**Phosphorylation sites in guinea pig left ventricle during heart failure and p38 MAPK inhibition**

Guinea pigs underwent sham surgery, or ascending aortic constriction plus daily isoproterenol to induce heart failure. A third group received the failure protocol together with SB, an inhibitor of the stress-activated kinase p38 MAPK. Phosphopeptides from the left ventricular free wall were enriched on titanium dioxide and quantified, so each row is a phosphorylation site rather than a whole protein.

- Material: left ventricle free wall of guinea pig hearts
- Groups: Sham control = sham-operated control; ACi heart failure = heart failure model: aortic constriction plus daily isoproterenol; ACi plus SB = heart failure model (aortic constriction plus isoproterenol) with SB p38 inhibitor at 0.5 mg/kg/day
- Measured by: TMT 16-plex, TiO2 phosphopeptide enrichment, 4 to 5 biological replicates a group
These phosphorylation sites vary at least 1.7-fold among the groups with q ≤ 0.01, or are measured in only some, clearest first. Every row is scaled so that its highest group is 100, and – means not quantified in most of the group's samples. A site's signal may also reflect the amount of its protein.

- Sorbs1 S863, sorbin and SH3 domain-containing protein 1 [XP_023417271.1]  Sham control = 19, ACi heart failure = 100, ACi plus SB = 23
- Hspb6 S16, heat shock protein beta-6 [XP_003467263.1]  Sham control = 27, ACi heart failure = 100, ACi plus SB = 21
- Pip5k1c S389, phosphatidylinositol 4-phosphate 5-kinase type-1 gamma isoform X1 [XP_003460872.4]  Sham control = 100, ACi heart failure = 29, ACi plus SB = 22
- Slc38a1 S52, sodium-coupled neutral amino acid transporter 1 [XP_013014746.1]  Sham control = 20, ACi heart failure = 100, ACi plus SB = 54
- Arhgap17 S162, rho GTPase-activating protein 17 isoform X1 [XP_012997224.1]  Sham control = 16, ACi heart failure = 100, ACi plus SB = 23
- Ttn S13243, titin [XP_023416909.1]  Sham control = 28, ACi heart failure = 100, ACi plus SB = 71
- Specc1 S313, cytospin-B isoform X1 [XP_005002126.1]  Sham control = 19, ACi heart failure = 100, ACi plus SB = 39
- Plekhh2 S545, pleckstrin homology domain-containing family H member 2 [XP_023422058.1]  Sham control = 24, ACi heart failure = 100, ACi plus SB = 63
- LOC100735341 S466, xin actin-binding repeat-containing protein 1 [XP_023418359.1]  Sham control = 26, ACi heart failure = 100, ACi plus SB = 29
- Myh6 Y387, myosin-6 [XP_003474534.1]  Sham control = 27, ACi heart failure = 83, ACi plus SB = 100
- Ablim2 S568, actin-binding LIM protein 2 isoform X5 [XP_013012888.1]  Sham control = 17, ACi heart failure = 83, ACi plus SB = 100
- Retreg3 S33, reticulophagy regulator 3 [XP_003467043.2]  Sham control = 28, ACi heart failure = 100, ACi plus SB = 36
- XIRP2 S3220, xin actin-binding repeat-containing protein 2 [XP_012998094.1]  Sham control = 100, ACi heart failure = 28, ACi plus SB = 39
- Dsp S2231, desmoplakin [XP_003468876.1]  Sham control = 34, ACi heart failure = 100, ACi plus SB = 44
- Ssr3 S105, translocon-associated protein subunit gamma [XP_003476357.1]  Sham control = 34, ACi heart failure = 100, ACi plus SB = 35
- Arhgap17 T164, rho GTPase-activating protein 17 isoform X1 [XP_012997224.1]  Sham control = 20, ACi heart failure = 100, ACi plus SB = 24
- Tbc1d23 S466, TBC1 domain family member 23 isoform X1 [XP_003469290.2]  Sham control = 36, ACi heart failure = 100, ACi plus SB = 48
- Pkp2 S209, plakophilin-2 [XP_003466810.1]  Sham control = 100, ACi heart failure = 34, ACi plus SB = 40
- Myot S497, myotilin [XP_003473319.3]  Sham control = 36, ACi heart failure = 100, ACi plus SB = 38
- Crip2 S104, cysteine-rich protein 2 isoform X1 [XP_003463166.1]  Sham control = 36, ACi heart failure = 100, ACi plus SB = 33
- Tbc1d1 S507, TBC1 domain family member 1 isoform X1 [XP_005004539.1]  Sham control = 34, ACi heart failure = 100, ACi plus SB = 49
- Prrc2c S866, protein PRRC2C [XP_003474786.2]  Sham control = 35, ACi heart failure = 100, ACi plus SB = 38
- Flnc S2654, filamin-C isoform X1 [XP_013013800.1]  Sham control = 38, ACi heart failure = 99, ACi plus SB = 100
- Myot S498, myotilin [XP_003473319.3]  Sham control = 38, ACi heart failure = 100, ACi plus SB = 41
- Csdc2 S47, cold shock domain-containing protein C2 [XP_003470433.2]  Sham control = 100, ACi heart failure = 40, ACi plus SB = 82
- Mybpc3 S383, myosin-binding protein C, cardiac-type [XP_003465195.2]  Sham control = 45, ACi heart failure = 100, ACi plus SB = 72
- Sorbs1 S625, sorbin and SH3 domain-containing protein 1 [XP_023417271.1]  Sham control = 46, ACi heart failure = 100, ACi plus SB = 41
- Ldb3 T302, LIM domain-binding protein 3 isoform X1 [XP_003466130.1]  Sham control = 43, ACi heart failure = 100, ACi plus SB = 83
- XIRP2 S402, xin actin-binding repeat-containing protein 2 [XP_012998094.1]  Sham control = 100, ACi heart failure = 32, ACi plus SB = 51
- Mapre2 S227, microtubule-associated protein RP/EB family member 2 isoform X1 [XP_003474133.1]  Sham control = 38, ACi heart failure = 100, ACi plus SB = 37
- Cul4a S10, cullin-4A [XP_003477616.1]  Sham control = 52, ACi heart failure = 100, ACi plus SB = 35
- Esyt2 T524, extended synaptotagmin-2 [XP_023420833.1]  Sham control = 100, ACi heart failure = 37, ACi plus SB = 83
- Wdr44 S162, WD repeat-containing protein 44 [XP_003467646.1]  Sham control = 32, ACi heart failure = 100, ACi plus SB = 43
- Pde2a S892, cGMP-dependent 3',5'-cyclic phosphodiesterase isoform X4 [XP_005000795.1]  Sham control = 37, ACi heart failure = 100, ACi plus SB = 51
- Ptdss2 S16, phosphatidylserine synthase 2 isoform X1 [XP_013006084.1]  Sham control = 41, ACi heart failure = 100, ACi plus SB = 87
- Kifap3 S102, kinesin-associated protein 3 [XP_005008548.1]  Sham control = 34, ACi heart failure = 100, ACi plus SB = 42
- Whamm S461, WASP homolog-associated protein with actin, membranes and microtubules [XP_023423272.1]  Sham control = 45, ACi heart failure = 100, ACi plus SB = 43
- Slc1a4 S521, neutral amino acid transporter A [XP_003467517.1]  Sham control = 43, ACi heart failure = 100, ACi plus SB = 74
- Zswim8 S48, zinc finger SWIM domain-containing protein 8 isoform X1 [XP_013012156.1]  Sham control = 33, ACi heart failure = 100, ACi plus SB = 41
- Map7d1 S389, MAP7 domain-containing protein 1 isoform X1 [XP_013009420.1]  Sham control = 44, ACi heart failure = 100, ACi plus SB = 42
- Ldb3 S307, LIM domain-binding protein 3 isoform X1 [XP_003466130.1]  Sham control = 46, ACi heart failure = 100, ACi plus SB = 82
- Ppp1r1a S67, protein phosphatase 1 regulatory subunit 1A isoform X1 [XP_005006484.1]  Sham control = 100, ACi heart failure = 40, ACi plus SB = 47
- Mrc2 S1651, C-type mannose receptor 2 isoform X1 [XP_005002025.2]  Sham control = 42, ACi heart failure = 100, ACi plus SB = 53
- Ttn S33528, titin [XP_023416909.1]  Sham control = 37, ACi heart failure = 100, ACi plus SB = 40
- Gpsm1 S491, G-protein-signaling modulator 1 isoform X1 [XP_005005158.1]  Sham control = 46, ACi heart failure = 100, ACi plus SB = 76
- Map1a S2004, microtubule-associated protein 1A [XP_005006300.1]  Sham control = 43, ACi heart failure = 100, ACi plus SB = 83
- Obscn S5202, obscurin [XP_023416271.1]  Sham control = 43, ACi heart failure = 100, ACi plus SB = 88
- Shb T119, SH2 domain-containing adapter protein B [XP_005008724.1]  Sham control = 100, ACi heart failure = 35, ACi plus SB = 57
- Ttn S2891, titin [XP_023416909.1]  Sham control = 37, ACi heart failure = 100, ACi plus SB = 70
- Nav1 S1041, neuron navigator 1 isoform X1 [XP_003474888.2]  Sham control = 82, ACi heart failure = 34, ACi plus SB = 100
- Ccdc85a S298, coiled-coil domain-containing protein 85A [XP_023419879.1]  Sham control = 100, ACi heart failure = 45, ACi plus SB = 61
- CUNH10orf71 T296, uncharacterized protein C10orf71 homolog [XP_003466110.1]  Sham control = 46, ACi heart failure = 100, ACi plus SB = 61
- Add3 S681, gamma-adducin isoform X1 [XP_003475244.1]  Sham control = 100, ACi heart failure = 47, ACi plus SB = 65
- Nebl S732, nebulette isoform X3 [XP_023418229.1]  Sham control = 62, ACi heart failure = 100, ACi plus SB = 43
- Myom2 S957, myomesin-2 [XP_003479758.1]  Sham control = 41, ACi heart failure = 100, ACi plus SB = 63
- Des S440, desmin [XP_003464043.1]  Sham control = 35, ACi heart failure = 100, ACi plus SB = 34
- Hspb7 S8, heat shock protein beta-7 [XP_003471440.1]  Sham control = 100, ACi heart failure = 42, ACi plus SB = 57
- Fhl2 S239, four and a half LIM domains protein 2 isoform X1 [XP_003471653.2]  Sham control = 37, ACi heart failure = 100, ACi plus SB = 52
- Ldb3 S321, LIM domain-binding protein 3 isoform X1 [XP_003466130.1]  Sham control = 46, ACi heart failure = 100, ACi plus SB = 81
- Fxr2 S438, fragile X mental retardation syndrome-related protein 2 [XP_003466298.1]  Sham control = 47, ACi heart failure = 100, ACi plus SB = 51
- Speg S2526, striated muscle preferentially expressed protein kinase [XP_013001614.1]  Sham control = 100, ACi heart failure = 48, ACi plus SB = 59
- Wdr7 T926, WD repeat-containing protein 7 [XP_013012629.1]  Sham control = 100, ACi heart failure = 47, ACi plus SB = 84
- XIRP2 S2922, xin actin-binding repeat-containing protein 2 [XP_012998094.1]  Sham control = 100, ACi heart failure = 36, ACi plus SB = 48
- Snta1 S200, alpha-1-syntrophin [XP_003467854.1]  Sham control = 61, ACi heart failure = 100, ACi plus SB = 44
- XIRP2 S2983, xin actin-binding repeat-containing protein 2 [XP_012998094.1]  Sham control = 100, ACi heart failure = 40, ACi plus SB = 57
- Akap13 S2442, A-kinase anchor protein 13 [XP_023423264.1]  Sham control = 39, ACi heart failure = 100, ACi plus SB = 53
- Smtn S655, smoothelin isoform X5 [XP_012997261.1]  Sham control = 41, ACi heart failure = 100, ACi plus SB = 61
- Slc1a5 S474, neutral amino acid transporter B(0) [XP_013002381.2]  Sham control = 43, ACi heart failure = 100, ACi plus SB = 73
- Sh3pxd2a S421, SH3 and PX domain-containing protein 2A isoform X1 [XP_003474992.1]  Sham control = 62, ACi heart failure = 50, ACi plus SB = 100
- XIRP2 S2455, xin actin-binding repeat-containing protein 2 [XP_012998094.1]  Sham control = 100, ACi heart failure = 52, ACi plus SB = 73
- XIRP2 S246, xin actin-binding repeat-containing protein 2 [XP_012998094.1]  Sham control = 100, ACi heart failure = 44, ACi plus SB = 54
- XIRP2 S241, xin actin-binding repeat-containing protein 2 [XP_012998094.1]  Sham control = 100, ACi heart failure = 45, ACi plus SB = 59
- Mcm2 S22, DNA replication licensing factor MCM2 [XP_003461542.2]  Sham control = 46, ACi heart failure = 97, ACi plus SB = 100
- Clasp1 S559, CLIP-associating protein 1 [XP_023416856.1]  Sham control = 100, ACi heart failure = 47, ACi plus SB = 58
- Spp1 S26, osteopontin [XP_023420700.1]  Sham control = 100, ACi heart failure = 44, ACi plus SB = 40
- Ttn S29761, titin [XP_023416909.1]  Sham control = 51, ACi heart failure = 100, ACi plus SB = 74
- Synpo S132, synaptopodin isoform X1 [XP_003477404.1]  Sham control = 45, ACi heart failure = 100, ACi plus SB = 83
- Acbd5 S332, acyl-CoA-binding domain-containing protein 5 isoform X1 [XP_013000467.1]  Sham control = 41, ACi heart failure = 100, ACi plus SB = 41
- Cd44 S320, CD44 antigen isoform X7 [XP_013001408.1]  Sham control = 46, ACi heart failure = 100, ACi plus SB = 62
- Tagln2 S163, transgelin-2 [XP_003466717.2]  Sham control = 50, ACi heart failure = 100, ACi plus SB = 42
- Myh6 T1681, myosin-6 [XP_003474534.1]  Sham control = 41, ACi heart failure = 100, ACi plus SB = 81
- Mtus2 S1036, microtubule-associated tumor suppressor candidate 2 isoform X1 [XP_003477459.1]  Sham control = 45, ACi heart failure = 100, ACi plus SB = 82
- Map1a S1437, microtubule-associated protein 1A [XP_005006300.1]  Sham control = 51, ACi heart failure = 100, ACi plus SB = 91
- Myh6 S1512, myosin-6 [XP_003474534.1]  Sham control = 47, ACi heart failure = 69, ACi plus SB = 100
- Ppp1r14a S26, protein phosphatase 1 regulatory subunit 14A [XP_003467191.3]  Sham control = 91, ACi heart failure = 47, ACi plus SB = 100
- Shank3 S384, SH3 and multiple ankyrin repeat domains protein 3, partial [XP_023421230.1]  Sham control = 100, ACi heart failure = 52, ACi plus SB = 49
- Slc4a7 S242, sodium bicarbonate cotransporter 3 [XP_023417554.1]  Sham control = 47, ACi heart failure = 100, ACi plus SB = 72
- Arfgef1 S1019, brefeldin A-inhibited guanine nucleotide-exchange protein 1 [XP_003479989.1]  Sham control = 44, ACi heart failure = 100, ACi plus SB = 58
- Ddx19a S41, ATP-dependent RNA helicase DDX19A [XP_003472173.1]  Sham control = 52, ACi heart failure = 100, ACi plus SB = 88
- Tppp S161, tubulin polymerization-promoting protein [XP_003462148.1]  Sham control = 100, ACi heart failure = 52, ACi plus SB = 99
- Dync1li1 S517, cytoplasmic dynein 1 light intermediate chain 1 [XP_003480197.1]  Sham control = 100, ACi heart failure = 48, ACi plus SB = 50
- Kif21a S980, kinesin-like protein KIF21A [XP_013004741.1]  Sham control = 48, ACi heart failure = 100, ACi plus SB = 50
- Acacb S49, acetyl-CoA carboxylase 2 isoform X1 [XP_003477800.1]  Sham control = 43, ACi heart failure = 100, ACi plus SB = 45
- Fxr2 S452, fragile X mental retardation syndrome-related protein 2 [XP_003466298.1]  Sham control = 63, ACi heart failure = 100, ACi plus SB = 49
- Rabgef1 S143, rab5 GDP/GTP exchange factor isoform X1 [XP_013003711.1]  Sham control = 94, ACi heart failure = 47, ACi plus SB = 100
- Tln1 S2040, talin-1 isoform X3 [XP_013008761.1]  Sham control = 50, ACi heart failure = 100, ACi plus SB = 87
- Ldb3 S300, LIM domain-binding protein 3 isoform X1 [XP_003466130.1]  Sham control = 55, ACi heart failure = 100, ACi plus SB = 76
- XIRP2 S1903, xin actin-binding repeat-containing protein 2 [XP_012998094.1]  Sham control = 100, ACi heart failure = 53, ACi plus SB = 67
- Tln1 T1263, talin-1 isoform X3 [XP_013008761.1]  Sham control = 100, ACi heart failure = 51, ACi plus SB = 64
- Arhgap23 S549, rho GTPase-activating protein 23 [XP_005002467.2]  Sham control = 100, ACi heart failure = 51, ACi plus SB = 51
- Ccdc85a S310, coiled-coil domain-containing protein 85A [XP_023419879.1]  Sham control = 100, ACi heart failure = 52, ACi plus SB = 62
- Prkaa1 S352, 5'-AMP-activated protein kinase catalytic subunit alpha-1 [XP_023421027.1]  Sham control = 54, ACi heart failure = 100, ACi plus SB = 49
- Myom1 S1057, myomesin-1 [XP_013002154.1]  Sham control = 45, ACi heart failure = 100, ACi plus SB = 64
- Pdlim1 S187, PDZ and LIM domain protein 1 [XP_003479807.1]  Sham control = 54, ACi heart failure = 100, ACi plus SB = 48
- Clasp2 S674, CLIP-associating protein 2 isoform X6 [XP_023422295.1]  Sham control = 100, ACi heart failure = 49, ACi plus SB = 59
- Synpo S492, synaptopodin isoform X1 [XP_003477404.1]  Sham control = 90, ACi heart failure = 48, ACi plus SB = 100
- Ttn S14723, titin [XP_023416909.1]  Sham control = 51, ACi heart failure = 100, ACi plus SB = 88
- Ccdc85a S242, coiled-coil domain-containing protein 85A [XP_023419879.1]  Sham control = 100, ACi heart failure = 52, ACi plus SB = 58
- Rad23a S123, UV excision repair protein RAD23 homolog A isoform X1 [XP_003468400.1]  Sham control = 49, ACi heart failure = 100, ACi plus SB = 79
- Ablim1 Y486, actin-binding LIM protein 1 isoform X1 [XP_013013679.1]  Sham control = 100, ACi heart failure = 50, ACi plus SB = 62
- Lmod2 T519, leiomodin-2 [XP_013013934.1]  Sham control = 100, ACi heart failure = 45, ACi plus SB = 59
- Ccdc85a S332, coiled-coil domain-containing protein 85A [XP_023419879.1]  Sham control = 100, ACi heart failure = 53, ACi plus SB = 61
- Sec22b S137, vesicle-trafficking protein SEC22b [XP_003479325.1]  Sham control = 61, ACi heart failure = 100, ACi plus SB = 54
- MYH7 T60, myosin-7 [XP_003474533.1]  Sham control = 100, ACi heart failure = 50, ACi plus SB = 69
- Palld S53, palladin [XP_013007132.1]  Sham control = 100, ACi heart failure = 65, ACi plus SB = 53
- Zfyve16 S882, zinc finger FYVE domain-containing protein 16 isoform X1 [XP_003479524.2]  Sham control = 57, ACi heart failure = 100, ACi plus SB = 63
- XIRP2 S362, xin actin-binding repeat-containing protein 2 [XP_012998094.1]  Sham control = 100, ACi heart failure = 50, ACi plus SB = 72
- Vcl S457, vinculin isoform X1 [XP_013012098.1]  Sham control = 52, ACi heart failure = 91, ACi plus SB = 100
- Myot S220, myotilin [XP_003473319.3]  Sham control = 55, ACi heart failure = 100, ACi plus SB = 69
- Rfc1 S308, replication factor C subunit 1 isoform X1 [XP_013009784.1]  Sham control = 53, ACi heart failure = 100, ACi plus SB = 97
- Sorbs1 S487, sorbin and SH3 domain-containing protein 1 [XP_023417271.1]  Sham control = 54, ACi heart failure = 100, ACi plus SB = 56
- Ppp1r9a S864, neurabin-1 isoform X1 [XP_013013741.1]  Sham control = 51, ACi heart failure = 100, ACi plus SB = 79
- Map7d1 S393, MAP7 domain-containing protein 1 isoform X1 [XP_013009420.1]  Sham control = 68, ACi heart failure = 100, ACi plus SB = 56
- Myh11 S1964, myosin-11 isoform X1 [XP_003477840.1]  Sham control = 54, ACi heart failure = 100, ACi plus SB = 94
- Svil S1142, supervillin isoform X10 [XP_023420446.1]  Sham control = 54, ACi heart failure = 100, ACi plus SB = 95
- Obscn S1575, obscurin [XP_023416271.1]  Sham control = 53, ACi heart failure = 100, ACi plus SB = 80
- Cryab S139, alpha-crystallin B chain [NP_001166547.1]  Sham control = 100, ACi heart failure = 56, ACi plus SB = 61
- Dsg2 S754, desmoglein-2 [XP_013012555.1]  Sham control = 55, ACi heart failure = 100, ACi plus SB = 75
- Bag3 T286, BAG family molecular chaperone regulator 3 isoform X1 [XP_005008142.1]  Sham control = 100, ACi heart failure = 55, ACi plus SB = 84
- Perm1 S358, PGC-1 and ERR-induced regulator in muscle protein 1 [XP_003461605.1]  Sham control = 55, ACi heart failure = 100, ACi plus SB = 70
- Map2k4 S64, dual specificity mitogen-activated protein kinase kinase 4 [XP_013004135.1]  Sham control = 55, ACi heart failure = 100, ACi plus SB = 51
- Pkp2 S132, plakophilin-2 [XP_003466810.1]  Sham control = 100, ACi heart failure = 52, ACi plus SB = 64
- Myl2 S15, myosin regulatory light chain 2, ventricular/cardiac muscle isoform [XP_003463030.3]  Sham control = 100, ACi heart failure = 60, ACi plus SB = 56
- Rin1 S339, ras and Rab interactor 1 [XP_003468136.1]  Sham control = 55, ACi heart failure = 100, ACi plus SB = 79
- Ldb3 S261, LIM domain-binding protein 3 isoform X3 [XP_005002114.1]  Sham control = 100, ACi heart failure = 57, ACi plus SB = 69
- Vcl S788, vinculin isoform X1 [XP_013012098.1]  Sham control = 51, ACi heart failure = 100, ACi plus SB = 80
- Nes S1432, nestin [XP_003475442.1]  Sham control = 100, ACi heart failure = 53, ACi plus SB = 76
- Fhod3 S1529, FH1/FH2 domain-containing protein 3 [XP_013012627.1]  Sham control = 100, ACi heart failure = 52, ACi plus SB = 93
- Pebp1 S113, phosphatidylethanolamine-binding protein 1 [XP_003478299.1]  Sham control = 57, ACi heart failure = 100, ACi plus SB = 86
- Fam104a S60, protein FAM104A [XP_003464969.1]  Sham control = 54, ACi heart failure = 100, ACi plus SB = 82
- Camk2d T337, calcium/calmodulin-dependent protein kinase type II subunit delta isoform X10 [XP_013006079.1]  Sham control = 53, ACi heart failure = 100, ACi plus SB = 71
- Ppp1r12b S835, protein phosphatase 1 regulatory subunit 12B isoform X1 [XP_023422903.1]  Sham control = 100, ACi heart failure = 57, ACi plus SB = 61
- Slc4a3 S296, anion exchange protein 3 isoform X1 [XP_003464039.1]  Sham control = 100, ACi heart failure = 53, ACi plus SB = 81
- Camk2d S333, calcium/calmodulin-dependent protein kinase type II subunit delta isoform X10 [XP_013006079.1]  Sham control = 57, ACi heart failure = 100, ACi plus SB = 83
- Map7d1 S495, MAP7 domain-containing protein 1 isoform X1 [XP_013009420.1]  Sham control = 100, ACi heart failure = 55, ACi plus SB = 71
- Pkp2 S197, plakophilin-2 [XP_003466810.1]  Sham control = 100, ACi heart failure = 53, ACi plus SB = 59
- Sh3kbp1 S587, SH3 domain-containing kinase-binding protein 1 isoform X4 [XP_003466465.2]  Sham control = 100, ACi heart failure = 54, ACi plus SB = 76
- Arhgef2 S1079, rho guanine nucleotide exchange factor 2 isoform X1 [XP_005006224.2]  Sham control = 100, ACi heart failure = 59, ACi plus SB = 54
- Evl T308, ena/VASP-like protein isoform X1 [XP_023417803.1]  Sham control = 100, ACi heart failure = 56, ACi plus SB = 63
- Prob1 S260, proline-rich basic protein 1 [XP_005008510.1]  Sham control = 55, ACi heart failure = 100, ACi plus SB = 53
- XIRP2 S2869, xin actin-binding repeat-containing protein 2 [XP_012998094.1]  Sham control = 100, ACi heart failure = 57, ACi plus SB = 62
- Dsp S1149, desmoplakin [XP_003468876.1]  Sham control = 56, ACi heart failure = 100, ACi plus SB = 83
- Frmd4a S727, FERM domain-containing protein 4A isoform X1 [XP_003468699.2]  Sham control = 56, ACi heart failure = 100, ACi plus SB = 80
- Lrrfip2 S316, leucine-rich repeat flightless-interacting protein 2 isoform X3 [XP_013011749.1]  Sham control = 57, ACi heart failure = 100, ACi plus SB = 87
- Ablim1 T494, actin-binding LIM protein 1 isoform X1 [XP_013013679.1]  Sham control = 100, ACi heart failure = 56, ACi plus SB = 66
- Ppip5k2 S1198, inositol hexakisphosphate and diphosphoinositol-pentakisphosphate kinase 2 [XP_003463590.3]  Sham control = 55, ACi heart failure = 85, ACi plus SB = 100
- Abi1 S231, abl interactor 1 [XP_013000469.1]  Sham control = 100, ACi heart failure = 55, ACi plus SB = 62
- Exoc7 S250, exocyst complex component 7 isoform X1 [XP_003461480.1]  Sham control = 100, ACi heart failure = 56, ACi plus SB = 98
- XIRP2 S2330, xin actin-binding repeat-containing protein 2 [XP_012998094.1]  Sham control = 56, ACi heart failure = 100, ACi plus SB = 86
- Cacnb2 T526, voltage-dependent L-type calcium channel subunit beta-2 isoform X1 [XP_012999992.1]  Sham control = 57, ACi heart failure = 83, ACi plus SB = 100
- Pdlim1 S90, PDZ and LIM domain protein 1 [XP_003479807.1]  Sham control = 100, ACi heart failure = 56, ACi plus SB = 89
- Atp2b1 S1139, plasma membrane calcium-transporting ATPase 1 isoform X1 [XP_013014680.1]  Sham control = 100, ACi heart failure = 57, ACi plus SB = 67

Several sites rise sharply in failing hearts and return close to sham levels with SB: Hspb6 S16, Sorbs1 S863 and Arhgap17 S162 are examples. Regulatory light chain 2 (Myl2) S15 phosphorylation is lower in both failure groups than in sham, consistent with the reduced light-chain phosphorylation described in failing myocardium. Several Xirp2 sites are highest in sham hearts.